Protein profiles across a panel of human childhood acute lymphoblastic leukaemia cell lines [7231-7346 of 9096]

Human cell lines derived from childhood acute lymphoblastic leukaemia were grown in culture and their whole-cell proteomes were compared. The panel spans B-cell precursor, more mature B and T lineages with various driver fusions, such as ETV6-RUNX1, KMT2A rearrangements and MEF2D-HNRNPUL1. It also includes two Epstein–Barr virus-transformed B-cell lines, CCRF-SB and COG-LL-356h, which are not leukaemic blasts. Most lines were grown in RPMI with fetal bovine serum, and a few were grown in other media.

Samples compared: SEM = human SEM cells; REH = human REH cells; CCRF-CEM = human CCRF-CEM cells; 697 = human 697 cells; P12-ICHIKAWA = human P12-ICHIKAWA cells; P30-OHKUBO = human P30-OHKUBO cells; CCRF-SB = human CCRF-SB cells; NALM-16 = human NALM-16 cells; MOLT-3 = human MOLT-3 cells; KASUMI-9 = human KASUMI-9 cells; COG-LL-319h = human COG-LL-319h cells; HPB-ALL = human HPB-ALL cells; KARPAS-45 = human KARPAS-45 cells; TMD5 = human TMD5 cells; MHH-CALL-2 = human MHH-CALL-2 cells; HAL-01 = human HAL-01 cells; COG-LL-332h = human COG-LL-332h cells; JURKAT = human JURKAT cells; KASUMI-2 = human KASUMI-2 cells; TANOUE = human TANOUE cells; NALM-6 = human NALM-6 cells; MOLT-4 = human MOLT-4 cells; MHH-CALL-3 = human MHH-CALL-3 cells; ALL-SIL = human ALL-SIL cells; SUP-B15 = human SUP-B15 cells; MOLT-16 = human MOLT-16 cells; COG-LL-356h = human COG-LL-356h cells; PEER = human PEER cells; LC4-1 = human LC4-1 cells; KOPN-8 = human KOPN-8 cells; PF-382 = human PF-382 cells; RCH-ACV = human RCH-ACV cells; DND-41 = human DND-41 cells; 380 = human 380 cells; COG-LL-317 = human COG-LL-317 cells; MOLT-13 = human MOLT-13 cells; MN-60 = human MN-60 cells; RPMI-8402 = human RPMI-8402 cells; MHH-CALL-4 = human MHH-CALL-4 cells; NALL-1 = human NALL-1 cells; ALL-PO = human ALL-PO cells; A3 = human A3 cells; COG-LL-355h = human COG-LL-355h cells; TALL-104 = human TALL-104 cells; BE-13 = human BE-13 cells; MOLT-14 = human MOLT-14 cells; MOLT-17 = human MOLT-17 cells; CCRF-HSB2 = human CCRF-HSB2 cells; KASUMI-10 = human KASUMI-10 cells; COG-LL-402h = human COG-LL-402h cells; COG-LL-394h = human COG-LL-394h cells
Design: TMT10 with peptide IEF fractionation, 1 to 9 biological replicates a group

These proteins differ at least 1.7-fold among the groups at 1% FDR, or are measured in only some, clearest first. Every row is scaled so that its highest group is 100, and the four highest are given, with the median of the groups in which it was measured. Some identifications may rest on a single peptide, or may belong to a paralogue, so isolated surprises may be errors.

BORA [Q6PGQ7] [TANOUE (100), MN-60 (96), MOLT-17 (94), MOLT-3 (91), median of 51 (66)]
ZDHHC17 [Q8IUH5] [SUP-B15 (100), MOLT-13 (73), COG-LL-355h (68), KASUMI-2 (66), median of 51 (56)]
ANKRD52 [Q8NB46] [CCRF-SB (100), COG-LL-356h (93), RPMI-8402 (89), A3 (87), median of 51 (62)]
ZNHIT3 [Q15649] [TANOUE (100), MOLT-4 (96), CCRF-HSB2 (83), PF-382 (79), median of 51 (54)]
ZNF213 [O14771] [PEER (100), BE-13 (86), MOLT-16 (85), MHH-CALL-4 (84), median of 51 (62)]
SCO1 [O75880] [MN-60 (100), LC4-1 (92), MHH-CALL-4 (90), 697 (89), median of 51 (74)]
WDR89 [Q96FK6] [ALL-PO (100), NALL-1 (97), HPB-ALL (90), MOLT-3 (89), median of 51 (75)]
CUTC [Q9NTM9] [COG-LL-355h (100), P30-OHKUBO (96), PEER (95), HPB-ALL (89), median of 51 (64)]
MAP6D1 [ENSP00000390816.1] [KARPAS-45 (100), TMD5 (98), NALM-16 (87), MOLT-3 (86), median of 34 (46)]
SARS2 [Q9NP81] [KARPAS-45 (100), ALL-PO (95), COG-LL-355h (89), TALL-104 (86), median of 51 (70)]
NUBPL [Q8TB37] [NALM-16 (100), ALL-PO (87), KASUMI-10 (85), BE-13 (82), median of 51 (59)]
TIMM8A [O60220] [MN-60 (100), ALL-PO (95), KASUMI-10 (91), 697 (80), median of 51 (54)]
SCYL3 [Q8IZE3] [COG-LL-356h (100), TALL-104 (94), CCRF-SB (85), MN-60 (83), median of 51 (56)]
RPUSD4 [Q96CM3] [697 (100), SEM (91), TMD5 (86), MN-60 (84), median of 51 (65)]
CCT7 [Q99832] [JURKAT (100), TANOUE (100), A3 (95), MN-60 (94), median of 51 (77)]
BCL7B [Q9BQE9] [MOLT-3 (100), SEM (100), SUP-B15 (90), PF-382 (90), median of 51 (74)]
C12orf60 [Q5U649] [COG-LL-356h (100), KOPN-8 (86), KARPAS-45 (81), TANOUE (80), median of 48 (55)]
MTDH [ENSP00000429642.1] [COG-LL-356h (100), CCRF-HSB2 (100), REH (98), 697 (98), median of 51 (70)]
MTF1 [Q14872] [COG-LL-356h (100), CCRF-SB (77), ALL-PO (67), A3 (65), median of 51 (45)]
NME1 [P15531] [697 (100), MN-60 (98), TANOUE (97), MOLT-4 (94), median of 51 (71)]
PRDM15 [P57071] [MN-60 (100), MHH-CALL-2 (91), REH (86), MHH-CALL-3 (81), median of 51 (66)]
TRIAP1 [O43715] [KASUMI-10 (100), TALL-104 (91), MN-60 (89), NALM-6 (87), median of 51 (69)]
RRP7A [Q9Y3A4] [JURKAT (100), MN-60 (95), CCRF-SB (94), COG-LL-356h (93), median of 51 (71)]
TBC1D23 [Q9NUY8] [COG-LL-394h (100), COG-LL-319h (95), SUP-B15 (93), MHH-CALL-4 (88), median of 51 (72)]
BIK [Q13323] [LC4-1 (100), MN-60 (87), PEER (77), MOLT-3 (70), median of 41 (38)]
SMARCE1 [Q969G3] [PF-382 (100), JURKAT (82), MOLT-4 (80), MOLT-16 (77), median of 51 (54)]
CNNM2 [Q9H8M5] [REH (100), KARPAS-45 (92), RPMI-8402 (90), JURKAT (82), median of 51 (61)]
RIMKLB [Q9ULI2] [MN-60 (100), P30-OHKUBO (97), KASUMI-9 (89), NALM-6 (88), median of 51 (55)]
ROBO1 [Q9Y6N7] [RCH-ACV (100), MHH-CALL-3 (67), SUP-B15 (36), 697 (36), median of 24 (22)]
C5orf22 [Q49AR2] [HPB-ALL (100), JURKAT (93), DND-41 (90), MN-60 (89), median of 51 (73)]
LRRC42 [Q9Y546] [REH (100), DND-41 (99), KARPAS-45 (89), HPB-ALL (81), median of 51 (64)]
AHI1 [Q8N157] [MOLT-17 (100), MHH-CALL-3 (77), COG-LL-402h (77), NALM-16 (62), median of 51 (34)]
NOL10 [Q9BSC4] [TANOUE (100), ALL-PO (94), BE-13 (93), MN-60 (90), median of 51 (70)]
DHRS11 [Q6UWP2] [BE-13 (100), NALM-16 (98), MHH-CALL-2 (97), PEER (95), median of 51 (67)]
LANCL1 [O43813] [MOLT-14 (100), NALL-1 (96), RPMI-8402 (95), DND-41 (90), median of 51 (70)]
TFDP1 [ENSP00000438450.2] [MOLT-16 (100), MOLT-3 (98), CCRF-CEM (92), P12-ICHIKAWA (90), median of 29 (50)]
DES [P17661] [PEER (100), KASUMI-2 (86), CCRF-HSB2 (79), COG-LL-402h (77), median of 49 (60)]
UBE2M [P61081] [COG-LL-394h (100), TANOUE (97), NALL-1 (96), HPB-ALL (95), median of 51 (73)]
UBA6 [A0AVT1] [TALL-104 (100), RPMI-8402 (93), DND-41 (92), MN-60 (89), median of 51 (69)]
ZC3H6 [ENSP00000340298.4] [KARPAS-45 (100), JURKAT (62), PEER (55), SEM (55), median of 51 (41)]
SINHCAF [Q9NP50] [MOLT-14 (100), P30-OHKUBO (92), NALL-1 (89), LC4-1 (89), median of 51 (72)]
MTMR9 [Q96QG7] [TALL-104 (100), ALL-PO (98), COG-LL-355h (93), KASUMI-9 (92), median of 51 (79)]
DDX49 [Q9Y6V7] [ALL-PO (100), NALM-6 (97), NALL-1 (90), TANOUE (89), median of 51 (67)]
RABEP1 [Q15276] [MHH-CALL-2 (100), LC4-1 (98), NALM-16 (96), MN-60 (90), median of 51 (73)]
FBXW11 [Q9UKB1] [KASUMI-10 (100), TALL-104 (97), NALM-16 (94), KOPN-8 (94), median of 51 (66)]
EGLN1 [Q9GZT9] [COG-LL-402h (100), SUP-B15 (89), MHH-CALL-4 (75), NALL-1 (74), median of 51 (52)]
PARP12 [Q9H0J9] [SUP-B15 (100), 697 (99), MOLT-4 (92), MOLT-3 (91), median of 51 (70)]
ADGRG5 [Q8IZF4] [CCRF-SB (100), COG-LL-332h (68), COG-LL-356h (65), KASUMI-10 (61), median of 23 (19)]
DALRD3 [Q5D0E6] [TALL-104 (100), LC4-1 (82), A3 (82), PEER (80), median of 51 (54)]
H1-2 [P16403] [380 (100), DND-41 (100), COG-LL-355h (94), KARPAS-45 (91), median of 51 (63)]
DLX2 [Q07687] [HPB-ALL (100), TMD5 (23), KARPAS-45 (21), RPMI-8402 (19), median of 12 (15)]
TMSB10 [P63313] [COG-LL-319h (100), 380 (99), COG-LL-332h (77), COG-LL-402h (76), median of 47 (33)]
RUFY2 [Q8WXA3] [KARPAS-45 (100), MHH-CALL-3 (92), TALL-104 (86), SEM (71), median of 51 (53)]
PRIMPOL [Q96LW4] [MOLT-4 (100), MOLT-14 (93), KASUMI-10 (91), COG-LL-317 (88), median of 51 (70)]
CEP135 [Q66GS9] [KOPN-8 (100), HPB-ALL (91), SEM (89), 380 (88), median of 51 (67)]
SCAF8 [Q9UPN6] [DND-41 (100), HPB-ALL (100), MOLT-4 (99), MHH-CALL-2 (95), median of 51 (84)]
PNKP [Q96T60] [COG-LL-355h (100), COG-LL-394h (99), 380 (92), HPB-ALL (86), median of 51 (68)]
PPP1R7 [ENSP00000392373.1] [A3 (100), JURKAT (91), HPB-ALL (87), MOLT-4 (85), median of 51 (61)]
LUC7L [Q9NQ29] [MOLT-13 (100), NALM-16 (97), JURKAT (95), COG-LL-317 (91), median of 51 (67)]
ZBTB1 [Q9Y2K1] [NALM-16 (100), MOLT-16 (99), PF-382 (99), CCRF-HSB2 (97), median of 51 (81)]
EEF1D [P29692] [KARPAS-45 (100), SUP-B15 (97), HPB-ALL (86), TANOUE (85), median of 51 (60)]
YEATS2 [Q9ULM3] [ALL-PO (100), MOLT-4 (95), 697 (94), SEM (92), median of 51 (81)]
CLN6 [Q9NWW5] [COG-LL-394h (100), ALL-SIL (98), P12-ICHIKAWA (85), NALL-1 (85), median of 32 (53)]
CFL1 [ENSP00000432155.1] [TALL-104 (100), CCRF-HSB2 (78), MOLT-13 (69), COG-LL-394h (67), median of 51 (57)]
WDCP [Q9H6R7] [HPB-ALL (100), RPMI-8402 (98), MOLT-4 (98), DND-41 (96), median of 51 (81)]
ATG2B [Q96BY7] [NALM-16 (100), TALL-104 (85), MOLT-13 (84), MHH-CALL-2 (82), median of 51 (65)]
LYRM1 [ENSP00000454890.1] [KASUMI-10 (100), MN-60 (94), COG-LL-402h (89), COG-LL-356h (82), median of 51 (51)]
RIMBP3 [Q9UFD9] [NALM-16 (100), PEER (78), MOLT-13 (57), P30-OHKUBO (50), median of 31 (26)]
CTU1 [Q7Z7A3] [HPB-ALL (100), KARPAS-45 (98), MOLT-4 (96), KOPN-8 (96), median of 51 (71)]
INO80D [Q53TQ3] [TALL-104 (100), KARPAS-45 (96), NALM-6 (91), COG-LL-402h (89), median of 51 (75)]
SLC48A1 [Q6P1K1] [CCRF-SB (100), 697 (83), CCRF-CEM (20), MOLT-3 (19), median of 8 (14)]
ARHGAP42 [ENSP00000431776.1] [KASUMI-10 (100), SEM (93), DND-41 (90), 697 (87), median of 51 (55)]
RBL2 [Q08999] [TALL-104 (100), MOLT-3 (88), P12-ICHIKAWA (81), CCRF-HSB2 (79), median of 51 (57)]
ASB13 [Q8WXK3] [NALL-1 (100), NALM-6 (77), SUP-B15 (76), 697 (58), median of 43 (40)]
ELL2 [O00472] [CCRF-SB (100), COG-LL-356h (79), HPB-ALL (71), ALL-PO (50), median of 28 (28)]
TEFM [Q96QE5] [ALL-PO (100), MN-60 (91), CCRF-SB (88), BE-13 (88), median of 51 (66)]
SPTY2D1 [Q68D10] [NALM-6 (100), A3 (85), JURKAT (85), KARPAS-45 (82), median of 51 (61)]
DPH1 [ENSP00000458838.1] [A3 (100), TANOUE (97), MN-60 (92), ALL-PO (91), median of 51 (63)]
CCNT1 [O60563] [ALL-PO (100), HPB-ALL (87), NALL-1 (84), JURKAT (84), median of 51 (71)]
C1orf43 [Q9BWL3] [MN-60 (100), ALL-PO (95), TANOUE (91), SEM (85), median of 51 (65)]
NDUFA2 [O43678] [COG-LL-402h (100), MHH-CALL-4 (88), MN-60 (87), TALL-104 (84), median of 51 (68)]
ARHGAP31 [Q2M1Z3] [COG-LL-356h (100), CCRF-SB (93), TALL-104 (74), CCRF-HSB2 (45), median of 49 (23)]
PPP1R12A [O14974] [KASUMI-2 (100), TALL-104 (98), COG-LL-319h (97), 380 (97), median of 51 (74)]
BLOC1S5 [Q8TDH9] [COG-LL-394h (100), COG-LL-355h (93), MHH-CALL-4 (73), COG-LL-402h (71), median of 51 (59)]
BIRC2 [Q13490] [CCRF-HSB2 (100), ALL-SIL (96), MOLT-16 (94), COG-LL-394h (90), median of 51 (69)]
RBM43 [Q6ZSC3] [MHH-CALL-3 (100), COG-LL-394h (89), MOLT-16 (89), COG-LL-402h (89), median of 48 (64)]
CDCA8 [Q53HL2] [HPB-ALL (100), DND-41 (76), SUP-B15 (76), KARPAS-45 (74), median of 51 (60)]
CC2D1B [Q5T0F9] [COG-LL-394h (100), TALL-104 (95), KOPN-8 (69), BE-13 (65), median of 51 (43)]
XCL1 [P47992] [TALL-104 (100), NALL-1 (17), A3 (16), REH (15), median of 8 (13)]
FAM136A [Q96C01] [A3 (100), JURKAT (93), PEER (87), MN-60 (81), median of 51 (63)]
ACSM4 [P0C7M7] [NALL-1 (100), COG-LL-356h (40), KARPAS-45 (29), TANOUE (28), median of 24 (16)]
YWHAH [Q04917] [HPB-ALL (100), 380 (96), TALL-104 (95), COG-LL-394h (94), median of 51 (76)]
CCDC28B [Q9BUN5] [COG-LL-356h (100), CCRF-SB (98), NALM-6 (84), MN-60 (64), median of 51 (51)]
GLB1L [Q6UWU2] [COG-LL-355h (100), TALL-104 (88), TMD5 (81), MOLT-13 (78), median of 41 (41)]
SLF2 [Q8IX21] [HPB-ALL (100), COG-LL-394h (93), REH (88), CCRF-HSB2 (85), median of 51 (65)]
GMPR2 [Q9P2T1] [COG-LL-394h (100), NALM-16 (95), MHH-CALL-4 (79), DND-41 (75), median of 51 (56)]
NOP16 [Q9Y3C1] [MN-60 (100), 697 (100), MOLT-4 (96), ALL-PO (95), median of 51 (66)]
DDX56 [Q9NY93] [TANOUE (100), A3 (95), JURKAT (95), REH (90), median of 51 (64)]
UBAC1 [Q9BSL1] [TANOUE (100), MHH-CALL-3 (97), COG-LL-394h (93), 697 (90), median of 51 (71)]
ASF1B [Q9NVP2] [380 (100), HPB-ALL (94), KOPN-8 (92), DND-41 (91), median of 51 (68)]
RRS1 [Q15050] [ALL-PO (100), MOLT-4 (87), ALL-SIL (86), TANOUE (82), median of 51 (62)]
ABHD18 [ENSP00000496010.1] [MN-60 (100), SEM (95), NALL-1 (95), COG-LL-355h (90), median of 51 (75)]
PHF1 [O43189] [COG-LL-355h (100), TALL-104 (91), DND-41 (66), COG-LL-394h (64), median of 51 (49)]
TYR [P14679] [TMD5 (100), MOLT-13 (29), COG-LL-317 (29), DND-41 (29), median of 13 (20)]
LSM14B [Q9BX40] [REH (100), NALL-1 (92), 697 (82), LC4-1 (81), median of 51 (66)]
TRAPPC12 [Q8WVT3] [MOLT-14 (100), MOLT-13 (93), COG-LL-402h (93), COG-LL-355h (90), median of 51 (74)]
MAP3K2 [Q9Y2U5] [JURKAT (100), TALL-104 (94), NALL-1 (94), COG-LL-394h (91), median of 51 (73)]
LRIG2 [O94898] [BE-13 (100), RPMI-8402 (95), P12-ICHIKAWA (92), MOLT-14 (90), median of 51 (68)]
SCLY [Q96I15] [HPB-ALL (100), KASUMI-10 (98), TALL-104 (93), CCRF-SB (82), median of 51 (59)]
C1QTNF4 [Q9BXJ3] [COG-LL-394h (100), COG-LL-355h (81), SUP-B15 (47), MHH-CALL-4 (45), median of 34 (26)]
TMEM230 [Q96A57] [DND-41 (100), MOLT-3 (96), COG-LL-319h (95), P12-ICHIKAWA (95), median of 51 (67)]
RHBDD1 [Q8TEB9] [TALL-104 (100), MOLT-4 (95), BE-13 (84), CCRF-SB (84), median of 51 (62)]
SMC4 [Q9NTJ3] [SEM (100), KARPAS-45 (97), MOLT-17 (96), COG-LL-317 (95), median of 51 (74)]
TMF1 [P82094] [TANOUE (100), NALM-16 (92), CCRF-SB (92), KASUMI-2 (91), median of 51 (73)]
TRAPPC4 [Q9Y296] [TALL-104 (100), KARPAS-45 (93), COG-LL-317 (78), COG-LL-355h (77), median of 51 (66)]
ZNF667 [Q5HYK9] [NALL-1 (100), NALM-16 (67), REH (52), TMD5 (51), median of 30 (17)]